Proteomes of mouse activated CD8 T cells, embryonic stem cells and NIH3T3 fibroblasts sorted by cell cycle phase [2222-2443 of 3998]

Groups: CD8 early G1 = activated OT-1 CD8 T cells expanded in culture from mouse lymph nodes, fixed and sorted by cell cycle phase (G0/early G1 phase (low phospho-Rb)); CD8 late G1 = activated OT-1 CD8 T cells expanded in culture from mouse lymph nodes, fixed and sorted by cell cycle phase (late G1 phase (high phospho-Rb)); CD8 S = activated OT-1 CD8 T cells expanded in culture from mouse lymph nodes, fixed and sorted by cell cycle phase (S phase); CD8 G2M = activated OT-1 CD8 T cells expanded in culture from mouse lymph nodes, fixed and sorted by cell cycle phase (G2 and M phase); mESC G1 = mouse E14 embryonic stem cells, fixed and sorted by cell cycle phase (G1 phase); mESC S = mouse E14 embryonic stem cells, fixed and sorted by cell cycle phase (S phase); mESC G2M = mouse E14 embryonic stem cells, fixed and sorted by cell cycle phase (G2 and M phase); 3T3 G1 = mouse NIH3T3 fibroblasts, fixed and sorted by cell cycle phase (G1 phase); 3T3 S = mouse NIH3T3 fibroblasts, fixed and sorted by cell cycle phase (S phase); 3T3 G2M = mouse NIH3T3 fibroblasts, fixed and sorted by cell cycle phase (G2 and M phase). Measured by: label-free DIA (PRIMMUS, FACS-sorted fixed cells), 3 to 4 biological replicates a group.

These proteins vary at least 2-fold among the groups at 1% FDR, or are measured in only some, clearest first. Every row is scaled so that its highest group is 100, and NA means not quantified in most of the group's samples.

Gene	Description	CD8 early G1	CD8 late G1	CD8 S	CD8 G2M	mESC G1	mESC S	mESC G2M	3T3 G1	3T3 S	3T3 G2M
Gpd2	Glycerol-3-phosphate dehydrogenase, mitochondrial	43	37	37	38	89	99	100	63	63	68
Mrpl34	Large ribosomal subunit protein bL34m	36	34	38	40	100	98	66	64	64	63
Kif1b	Kinesin-like protein KIF1B	54	50	31	49	55	58	65	99	100	98
Jak3	Tyrosine-protein kinase JAK3	78	75	74	75	100	68	69	39	42	44
Cobll1	Cordon-bleu protein-like 1	81	80	84	85	28	44	71	82	100	96
Mmut	Methylmalonyl-CoA mutase, mitochondrial	46	34	37	35	70	72	69	100	89	90
Setd7	Histone-lysine N-methyltransferase SETD7	60	57	54	49	26	NA	NA	92	100	92
Hnrnpu	Heterogeneous nuclear ribonucleoprotein U	100	95	91	94	62	58	64	50	48	49
Cry1	Cryptochrome-1	67	71	69	67	95	100	95	38	37	45
Naa40	N-alpha-acetyltransferase 40	50	53	55	54	82	100	86	43	52	49
Efr3a	Protein EFR3 homolog A	100	97	100	97	NA	34	32	72	57	63
Nufip1	FMR1-interacting protein NUFIP1	77	100	88	92	84	79	75	42	45	43
Brca2	Breast cancer type 2 susceptibility protein homolog	26	37	33	27	99	100	93	NA	49	50
Ccdc88c	Protein Daple	21	22	23	24	25	27	26	NA	NA	100
Ntan1	Protein N-terminal asparagine amidohydrolase	100	92	93	91	49	59	50	41	42	39
Fxyd5	FXYD domain-containing ion transport regulator 5	76	100	93	97	NA	NA	NA	45	41	46
Cdc6	Cell division control protein 6 homolog	37	39	27	32	100	80	94	81	82	74
Cpap	Centrosomal P4.1-associated protein	98	92	99	100	23	28	22	56	51	45
Gaa	Lysosomal alpha-glucosidase	33	31	28	26	27	28	23	100	99	91
Gtf2h1	General transcription factor IIH subunit 1	59	55	54	53	76	80	100	38	39	35
Erlec1	Endoplasmic reticulum lectin 1	38	46	27	43	20	24	22	93	100	94
Timeless	Protein timeless homolog	60	75	74	70	96	95	100	45	55	54
Csnk2b	Casein kinase II subunit beta	43	44	43	45	78	96	100	55	61	59
Knl1	Outer kinetochore KNL1 complex subunit KNL1	14	28	70	100	30	56	92	16	49	80
Spice1	Spindle and centriole-associated protein 1	54	51	57	55	88	93	100	44	56	53
Kbtbd2	Kelch repeat and BTB domain-containing protein 2	48	49	43	51	60	45	47	100	82	93
Os9	Protein OS-9	72	68	67	72	26	32	28	100	98	93
Ak2	Adenylate kinase 2, mitochondrial	50	47	46	45	90	99	100	68	65	64
Mcts2	Malignant T-cell-amplified sequence 2	NA	NA	NA	NA	100	100	96	46	48	52
Bud23	18S rRNA (guanine-N(7))-methyltransferase	75	95	93	94	100	88	95	44	47	51
Cmpk1	UMP-CMP kinase	62	61	60	63	44	46	48	99	100	98
Ssr3	Translocon-associated protein subunit gamma	99	84	95	83	43	44	42	99	100	88
Dck	Deoxycytidine kinase	53	81	100	88	28	35	32	32	47	40
Gmcl1	Germ cell-less protein-like 1	17	21	22	21	71	85	100	24	41	55
Bdp1	Transcription factor TFIIIB component B'' homolog	42	42	46	52	70	100	76	NA	NA	40
Dlat	Dihydrolipoyllysine-residue acetyltransferase component of pyruvate dehydrogenase complex, mitochondrial	49	46	46	48	75	78	81	97	98	100
Mcm3	DNA replication licensing factor MCM3	83	100	97	89	93	89	81	46	54	49
Tbc1d2b	TBC1 domain family member 2B	100	95	93	95	NA	23	32	70	69	60
Rps28	Small ribosomal subunit protein eS28	19	22	21	22	87	69	74	64	100	73
Slc30a7	Zinc transporter 7	64	52	56	54	31	32	36	100	70	77
Znf280c	Zinc finger protein 280C	99	95	100	99	50	51	52	47	49	47
Rbfa	Putative ribosome-binding factor A, mitochondrial	26	28	NA	NA	90	100	88	38	40	40
Pgap1	GPI inositol-deacylase	NA	NA	NA	NA	98	100	91	52	32	45
Acsl3	Fatty acid CoA ligase Acsl3	46	52	51	50	87	91	83	95	100	100
Ap3s2	AP-3 complex subunit sigma-2	44	42	43	41	100	77	83	26	34	32
Caskin2	Caskin-2	49	45	31	48	79	73	68	93	100	91
Nexn	Nexilin	83	NA	NA	NA	NA	31	31	86	100	92
Rpl39	Large ribosomal subunit protein eL39	75	72	86	100	34	42	54	27	32	32
Ppp1r11	E3 ubiquitin-protein ligase PPP1R11	56	52	58	71	43	40	34	96	100	93
Nsmce3	Non-structural maintenance of chromosomes element 3 homolog	80	89	86	90	100	97	95	49	51	51
Arf6	ADP-ribosylation factor 6	100	97	90	96	48	40	47	55	53	55
Grpel1	GrpE protein homolog 1, mitochondrial	52	49	47	46	88	100	90	69	73	70
Dnajb6	DnaJ homolog subfamily B member 6	44	47	44	41	99	100	90	49	49	47
Sparc	SPARC	NA	NA	NA	NA	16	13	14	94	100	77
Cmtr1	Cap-specific mRNA (nucleoside-2'-O-)-methyltransferase 1	96	96	97	100	39	43	46	84	82	90
Rad51	DNA repair protein RAD51 homolog 1	49	81	97	85	100	96	75	31	40	38
Prpsap2	Phosphoribosyl pyrophosphate synthase-associated protein 2	87	84	82	79	100	99	89	47	44	45
Dst	Dystonin	71	50	65	64	51	53	49	98	98	100
Ctsl	Procathepsin L	NA	NA	NA	NA	9	9	11	77	100	68
H1-3	Histone H1.3	93	97	87	100	44	51	38	36	49	49
Foxr1	Forkhead box protein R1	NA	NA	NA	NA	13	10	11	100	NA	22
Nsd2	Histone-lysine N-methyltransferase NSD2	72	100	100	93	32	31	24	62	67	65
Pik3ca	Phosphatidylinositol 4,5-bisphosphate 3-kinase catalytic subunit alpha isoform	33	30	NA	NA	NA	42	43	100	99	97
Slc39a4	Zinc transporter ZIP4	NA	NA	22	24	100	85	82	NA	NA	NA
Rrp15	RRP15-like protein	47	49	49	48	94	100	93	56	60	51
Slc38a1	Sodium-coupled neutral amino acid symporter 1	80	100	100	96	26	26	23	66	56	76
Rmi1	RecQ-mediated genome instability protein 1	45	58	59	56	92	97	100	31	32	53
Nudt1	Oxidized purine nucleoside triphosphate hydrolase	NA	19	NA	NA	100	93	92	NA	NA	NA
Sowahc	Ankyrin repeat domain-containing protein SOWAHC	NA	NA	NA	NA	NA	NA	35	100	99	99
Camlg	Guided entry of tail-anchored proteins factor CAMLG	35	39	40	32	95	98	100	58	73	66
Ndufa5	NADH dehydrogenase [ubiquinone] 1 alpha subcomplex subunit 5	100	91	98	97	85	86	89	48	53	49
Pc	Pyruvate carboxylase, mitochondrial	100	79	80	81	41	38	38	81	79	83
Shmt2	Serine hydroxymethyltransferase, mitochondrial	100	97	93	94	40	41	48	82	84	87
Nbeal2	Neurobeachin-like protein 2	71	70	68	70	40	40	12	NA	NA	100
Raly	RNA-binding protein Raly	94	100	91	88	60	63	66	49	51	46
Rnf168	E3 ubiquitin-protein ligase RNF168	23	61	74	63	67	75	100	39	66	61
Extl2	Exostosin-like 2	20	21	21	21	NA	NA	NA	88	100	79
Ercc6	DNA excision repair protein ERCC-6	30	33	34	35	62	75	100	NA	49	41
M1ap	Meiosis 1 arrest protein	89	92	100	96	33	33	15	40	20	37
Osbpl1a	Oxysterol-binding protein-related protein 1	28	NA	NA	23	85	100	97	84	82	75
Noc3l	Nucleolar complex protein 3 homolog	65	65	61	62	91	98	100	32	35	33
Rnaseh2a	Ribonuclease H2 subunit A	90	100	99	100	58	65	62	41	48	48
Prxl2a	Peroxiredoxin-like 2A	100	74	69	73	81	99	96	35	44	38
Ppa1	Inorganic pyrophosphatase	48	46	49	49	91	99	100	73	74	71
Ctdnep1	CTD nuclear envelope phosphatase 1	42	40	40	37	100	70	39	23	20	12
Dpp3	Dipeptidyl peptidase 3	100	95	90	84	69	84	87	49	44	47
Hacd3	Very-long-chain (3R)-3-hydroxyacyl-CoA dehydratase 3	100	96	92	84	47	46	47	70	61	55
Psmb1	Proteasome subunit beta type-1	100	96	91	96	48	55	55	57	52	51
Cbr1	Carbonyl reductase [NADPH] 1	62	50	49	50	92	94	92	100	93	97
Mlf2	Myeloid leukemia factor 2	42	51	57	56	100	95	77	78	68	52
Atp11b	Phospholipid-transporting ATPase IF	100	87	85	83	56	57	51	44	52	42
Oga	Protein O-GlcNAcase	100	90	83	83	66	70	71	54	49	51
Fgd1	FYVE, RhoGEF and PH domain-containing protein 1	NA	32	NA	28	100	92	96	40	37	43
Fndc3b	Fibronectin type III domain-containing protein 3B	NA	NA	NA	NA	NA	28	20	92	99	100
Niban2	Protein Niban 2	54	44	43	46	49	57	54	100	98	93
Sts	Steryl-sulfatase	88	100	97	91	NA	NA	NA	31	NA	NA
Alg5	Dolichyl-phosphate beta-glucosyltransferase	100	92	92	98	33	31	32	75	69	72
Ssr1	Translocon-associated protein subunit alpha	100	89	93	83	48	51	48	92	92	79
Kif20b	Kinesin-like protein KIF20B	31	46	60	79	71	82	100	37	56	80
Aasdhppt	L-aminoadipate-semialdehyde dehydrogenase-phosphopantetheinyl transferase	35	41	42	46	97	100	88	37	35	37
Eogt	EGF domain-specific O-linked N-acetylglucosamine transferase	38	39	37	31	NA	NA	NA	85	100	97
Sacm1l	Phosphatidylinositol-3-phosphatase SAC1	100	89	89	91	40	39	42	71	74	74
Arhgef5	Rho guanine nucleotide exchange factor 5	84	100	80	87	NA	NA	NA	42	35	38
Ercc1	DNA excision repair protein ERCC-1	92	92	94	100	64	58	75	35	NA	41
Prr12	Proline-rich protein 12	43	47	51	49	96	90	100	59	64	63
Hnrnpa3	Heterogeneous nuclear ribonucleoprotein A3	95	100	92	99	57	65	64	41	44	41
Rpl5	Large ribosomal subunit protein uL18	34	35	35	38	87	90	100	72	87	79
Nudt9	ADP-ribose pyrophosphatase, mitochondrial	42	39	40	42	42	55	48	100	98	97
Nfu1	NFU1 iron-sulfur cluster scaffold homolog, mitochondrial	23	19	18	19	45	47	49	80	100	81
Drosha	Ribonuclease 3	45	46	48	49	97	100	100	29	35	35
Mitd1	MIT domain-containing protein 1	100	98	93	92	36	53	41	31	NA	31
Znf318	Zinc finger protein 318	58	54	50	48	100	98	94	86	86	78
Ilkap	Integrin-linked kinase-associated serine/threonine phosphatase 2C	89	95	96	100	34	42	57	46	46	46
Spryd4	SPRY domain-containing protein 4	54	47	44	46	100	96	85	58	61	57
Kri1	Protein KRI1 homolog	94	95	98	100	90	94	94	48	50	52
Rbfox2	RNA binding protein fox-1 homolog 2	NA	NA	NA	NA	41	50	45	100	97	93
Pip4p2	Type 2 phosphatidylinositol 4,5-bisphosphate 4-phosphatase	77	56	59	63	48	NA	41	95	100	94
Ppp6c	Serine/threonine-protein phosphatase 6 catalytic subunit	100	94	88	91	49	49	53	55	50	52
Desi1	Desumoylating isopeptidase 1	44	49	49	47	59	59	62	96	100	100
Ehd4	EH domain-containing protein 4	64	67	67	67	46	48	47	91	100	99
Psmg1	Proteasome assembly chaperone 1	50	51	42	40	55	63	100	35	33	37
Ftsj1	tRNA (cytidine(32)/guanosine(34)-2'-O)-methyltransferase	97	100	92	93	75	69	70	48	53	49
Slc39a11	Zinc transporter ZIP11	NA	NA	19	23	NA	NA	28	73	100	81
Synj1	Synaptojanin-1	100	85	86	85	52	56	44	81	90	85
Snrpd1	Small nuclear ribonucleoprotein Sm D1	95	100	91	85	55	70	63	41	42	39
Rmdn1	Regulator of microtubule dynamics protein 1	64	53	51	56	33	40	30	93	100	84
Terf1	Telomeric repeat-binding factor 1	41	45	42	45	100	89	100	29	NA	30
Fyn	Tyrosine-protein kinase Fyn	89	89	86	87	100	21	39	41	28	32
Cdk4	Cyclin-dependent kinase 4	39	57	55	52	92	92	100	87	80	79
Oip5	Protein Mis18-beta	49	63	70	79	100	81	92	NA	NA	27
Frmd4a	FERM domain-containing protein 4A	NA	NA	NA	NA	39	22	26	82	100	89
Scyl1	N-terminal kinase-like protein	70	69	73	75	50	50	47	100	94	97
Clp1	Polyribonucleotide 5'-hydroxyl-kinase Clp1	71	69	71	69	100	98	98	50	45	52
Cep76	Centrosomal protein of 76 kDa	33	40	46	42	100	74	69	49	51	50
Herc4	Probable E3 ubiquitin-protein ligase HERC4	40	37	36	34	99	97	100	48	37	43
Atg7	Ubiquitin-like modifier-activating enzyme ATG7	100	87	87	89	40	44	53	86	73	75
Ece1	Endothelin-converting enzyme 1	72	76	72	74	49	32	39	99	100	90
Hspd1	60 kDa heat shock protein, mitochondrial	39	39	37	38	100	95	95	65	69	68
Cd47	Leukocyte surface antigen CD47	94	100	84	75	NA	NA	NA	31	22	26
Cfap418	Cilia- and flagella-associated protein 418	47	36	35	36	60	69	67	100	97	88
Cep131	Centrosomal protein of 131 kDa	36	38	39	41	100	95	86	76	74	76
Sdcbp	Syntenin-1	100	92	85	97	44	40	36	76	83	76
Sephs2	Selenide, water dikinase 2	98	93	93	100	24	31	34	NA	NA	NA
Synj2	Synaptojanin-2	35	NA	NA	27	NA	NA	NA	100	85	88
Anxa11	Annexin A11	100	85	82	84	68	65	67	50	50	50
Vapb	Vesicle-associated membrane protein-associated protein B	68	65	69	67	44	45	48	96	90	100
Sde2	Splicing regulator SDE2	43	48	50	49	96	100	92	41	47	42
Btbd10	BTB/POZ domain-containing protein 10	NA	23	22	29	91	100	92	NA	NA	NA
Wdr81	WD repeat-containing protein 81	100	73	75	72	33	NA	37	83	75	86
Csnk1g1	Casein kinase I isoform gamma-1	100	79	77	79	44	56	51	48	50	48
Rfc2	Replication factor C subunit 2	85	99	100	99	68	73	82	43	46	49
Get3	ATPase GET3	55	51	52	49	100	98	100	61	59	65
Inip	SOSS complex subunit C	26	29	32	33	80	63	50	100	87	64
Pno1	RNA-binding protein PNO1	62	70	69	67	100	95	96	50	46	48
Khdc3	KH domain-containing protein 3	NA	NA	NA	27	95	98	100	NA	NA	NA
Dhrs13	Dehydrogenase/reductase SDR family member 13	85	100	100	97	48	39	58	74	66	63
Aldh3a2	Aldehyde dehydrogenase family 3 member A2	82	71	69	71	42	37	38	100	98	97
Nme4	Nucleoside diphosphate kinase, mitochondrial	NA	NA	NA	NA	99	99	100	63	57	47
Ddost	Dolichyl-diphosphooligosaccharide--protein glycosyltransferase 48 kDa subunit	100	100	97	97	53	48	49	73	71	74
Dpcd	Protein DPCD	47	43	41	43	89	100	96	85	76	79
Smc2	Structural maintenance of chromosomes protein 2	86	92	96	100	61	61	60	39	39	44
Mia2	Melanoma inhibitory activity protein 2	100	100	95	99	52	58	47	63	63	62
Cep41	Centrosomal protein of 41 kDa	43	47	45	48	80	90	92	97	99	100
Mpc1	Mitochondrial pyruvate carrier 1	60	60	59	71	42	52	31	100	81	88
Klhdc2	Kelch domain-containing protein 2	37	48	39	45	36	43	53	100	90	77
Arl6ip1	ADP-ribosylation factor-like protein 6-interacting protein 1	80	91	82	100	30	29	22	NA	NA	NA
Ilvbl	2-hydroxyacyl-CoA lyase 2	55	52	48	51	32	NA	19	100	87	94
Use1	Vesicle transport protein USE1	69	82	79	81	78	84	100	41	46	50
Ogfr	Opioid growth factor receptor	44	48	46	47	29	41	37	90	100	81
Acaca	Acetyl-CoA carboxylase 1	92	94	94	92	50	48	50	100	96	100
Trip6	Thyroid receptor-interacting protein 6	NA	NA	NA	NA	43	55	52	92	100	90
Xpo7	Exportin-7	100	92	92	90	47	45	48	59	56	58
Pcna	Proliferating cell nuclear antigen	73	91	100	86	46	64	67	47	59	54
Ifih1	Interferon-induced helicase C domain-containing protein 1	100	82	77	81	NA	NA	NA	NA	NA	36
B3gat3	Galactosylgalactosylxylosylprotein 3-beta-glucuronosyltransferase 3	100	90	89	89	NA	NA	36	89	89	87
Drg1	Developmentally-regulated GTP-binding protein 1	63	67	65	63	94	100	88	47	51	51
Zswim1	Zinc finger SWIM domain-containing protein 1	18	NA	NA	NA	93	100	85	NA	NA	NA
Micall1	MICAL-like protein 1	44	47	52	40	NA	32	31	100	93	91
Kif3b	Kinesin-like protein KIF3B	56	42	50	57	49	48	65	100	97	84
Anpep	Aminopeptidase N	NA	NA	NA	NA	93	97	100	46	43	41
Chaf1b	Chromatin assembly factor 1 subunit B	44	64	69	65	89	100	92	57	79	65
Clpp	ATP-dependent Clp protease proteolytic subunit, mitochondrial	49	43	46	47	100	98	92	72	75	71
Faf2	FAS-associated factor 2	84	73	78	80	61	47	64	100	96	96
Rpl36a	Large ribosomal subunit protein eL42	100	97	97	98	64	84	60	40	51	46
Fnbp1l	Formin-binding protein 1-like	NA	NA	NA	NA	44	42	41	99	100	96
Psph	Phosphoserine phosphatase	100	98	97	94	53	50	48	88	88	98
Khnyn	Protein KHNYN	100	85	89	86	NA	30	39	47	46	50
Glg1	Golgi apparatus protein 1	58	58	55	57	50	42	45	100	83	82
Q5EBG8	Uncharacterized protein C1orf50 homolog	34	33	34	35	87	100	91	41	43	41
Gemin2	Gem-associated protein 2	75	76	83	77	100	90	90	46	49	48
Dpp7	Dipeptidyl peptidase 2	25	19	19	19	25	19	20	96	100	76
Prdx1	Peroxiredoxin-1	50	47	46	44	94	96	100	73	74	70
Znf451	E3 SUMO-protein ligase ZNF451	41	35	40	42	100	89	83	38	NA	48
Smg5	Nonsense-mediated mRNA decay factor SMG5	45	47	46	46	91	96	100	62	57	63
Txlng	Gamma-taxilin	48	44	40	41	93	88	100	53	34	16
Gpx7	Glutathione peroxidase 7	NA	NA	NA	NA	44	48	44	100	100	85
Fam89b	Leucine repeat adapter protein 25	NA	NA	NA	NA	34	48	46	97	93	100
Ccdc14	Coiled-coil domain-containing protein 14	NA	NA	NA	19	71	89	100	NA	NA	33
Sco2	Protein SCO2 homolog, mitochondrial	100	93	91	86	37	50	51	78	85	85
Rps23	Small ribosomal subunit protein uS12	99	100	97	99	98	98	85	59	61	48
Znf622	Cytoplasmic 60S subunit biogenesis factor ZNF622	57	55	54	53	100	99	92	48	48	47
Med28	Mediator of RNA polymerase II transcription subunit 28	35	45	48	38	100	82	80	92	84	98
Katna1	Katanin p60 ATPase-containing subunit A1	49	52	54	54	98	96	100	64	58	67
Ndufb6	NADH dehydrogenase [ubiquinone] 1 beta subcomplex subunit 6	71	73	76	71	79	95	100	36	34	38
Kank2	KN motif and ankyrin repeat domain-containing protein 2	NA	NA	NA	NA	35	40	42	94	99	100
Scyl3	Protein-associating with the carboxyl-terminal domain of ezrin	100	87	84	83	NA	NA	35	53	37	49
Pak2	Serine/threonine-protein kinase PAK 2	100	97	96	96	42	46	39	70	71	67
Tle1	Transducin-like enhancer protein 1	38	32	34	33	100	87	82	60	53	50
Cyb5b	Cytochrome b5 type B	100	91	97	94	49	51	43	94	93	82
Dnm2	Dynamin-2	100	87	82	85	48	47	52	61	62	64
Itpr3	Inositol 1,4,5-trisphosphate-gated calcium channel ITPR3	63	58	58	61	52	48	56	98	100	98
Pde12	2',5'-phosphodiesterase 12	100	96	90	89	42	48	52	82	84	90
Usp22	Ubiquitin carboxyl-terminal hydrolase 22	28	37	29	31	100	53	67	38	32	29
Syne3	Nesprin-3	100	88	92	97	NA	NA	NA	56	52	60
Q3U6N9	UPF0488 protein C8orf33 homolog	47	48	49	50	100	90	80	45	49	48
Abcc1	Multidrug resistance-associated protein 1	60	59	61	58	42	37	37	96	99	100
Rcor3	REST corepressor 3	NA	NA	NA	NA	NA	NA	27	92	100	98
Nt5c3a	Cytosolic 5'-nucleotidase 3A	97	99	100	95	55	66	48	91	94	92
Pitrm1	Presequence protease, mitochondrial	48	50	50	52	50	55	57	99	99	100
Ears2	Nondiscriminating glutamyl-tRNA synthetase EARS2, mitochondrial	35	37	35	40	100	87	99	58	64	80
Terf2	Telomeric repeat-binding factor 2	89	90	96	100	42	56	48	52	54	51
Cpt2	Carnitine O-palmitoyltransferase 2, mitochondrial	50	41	38	41	41	43	41	100	72	78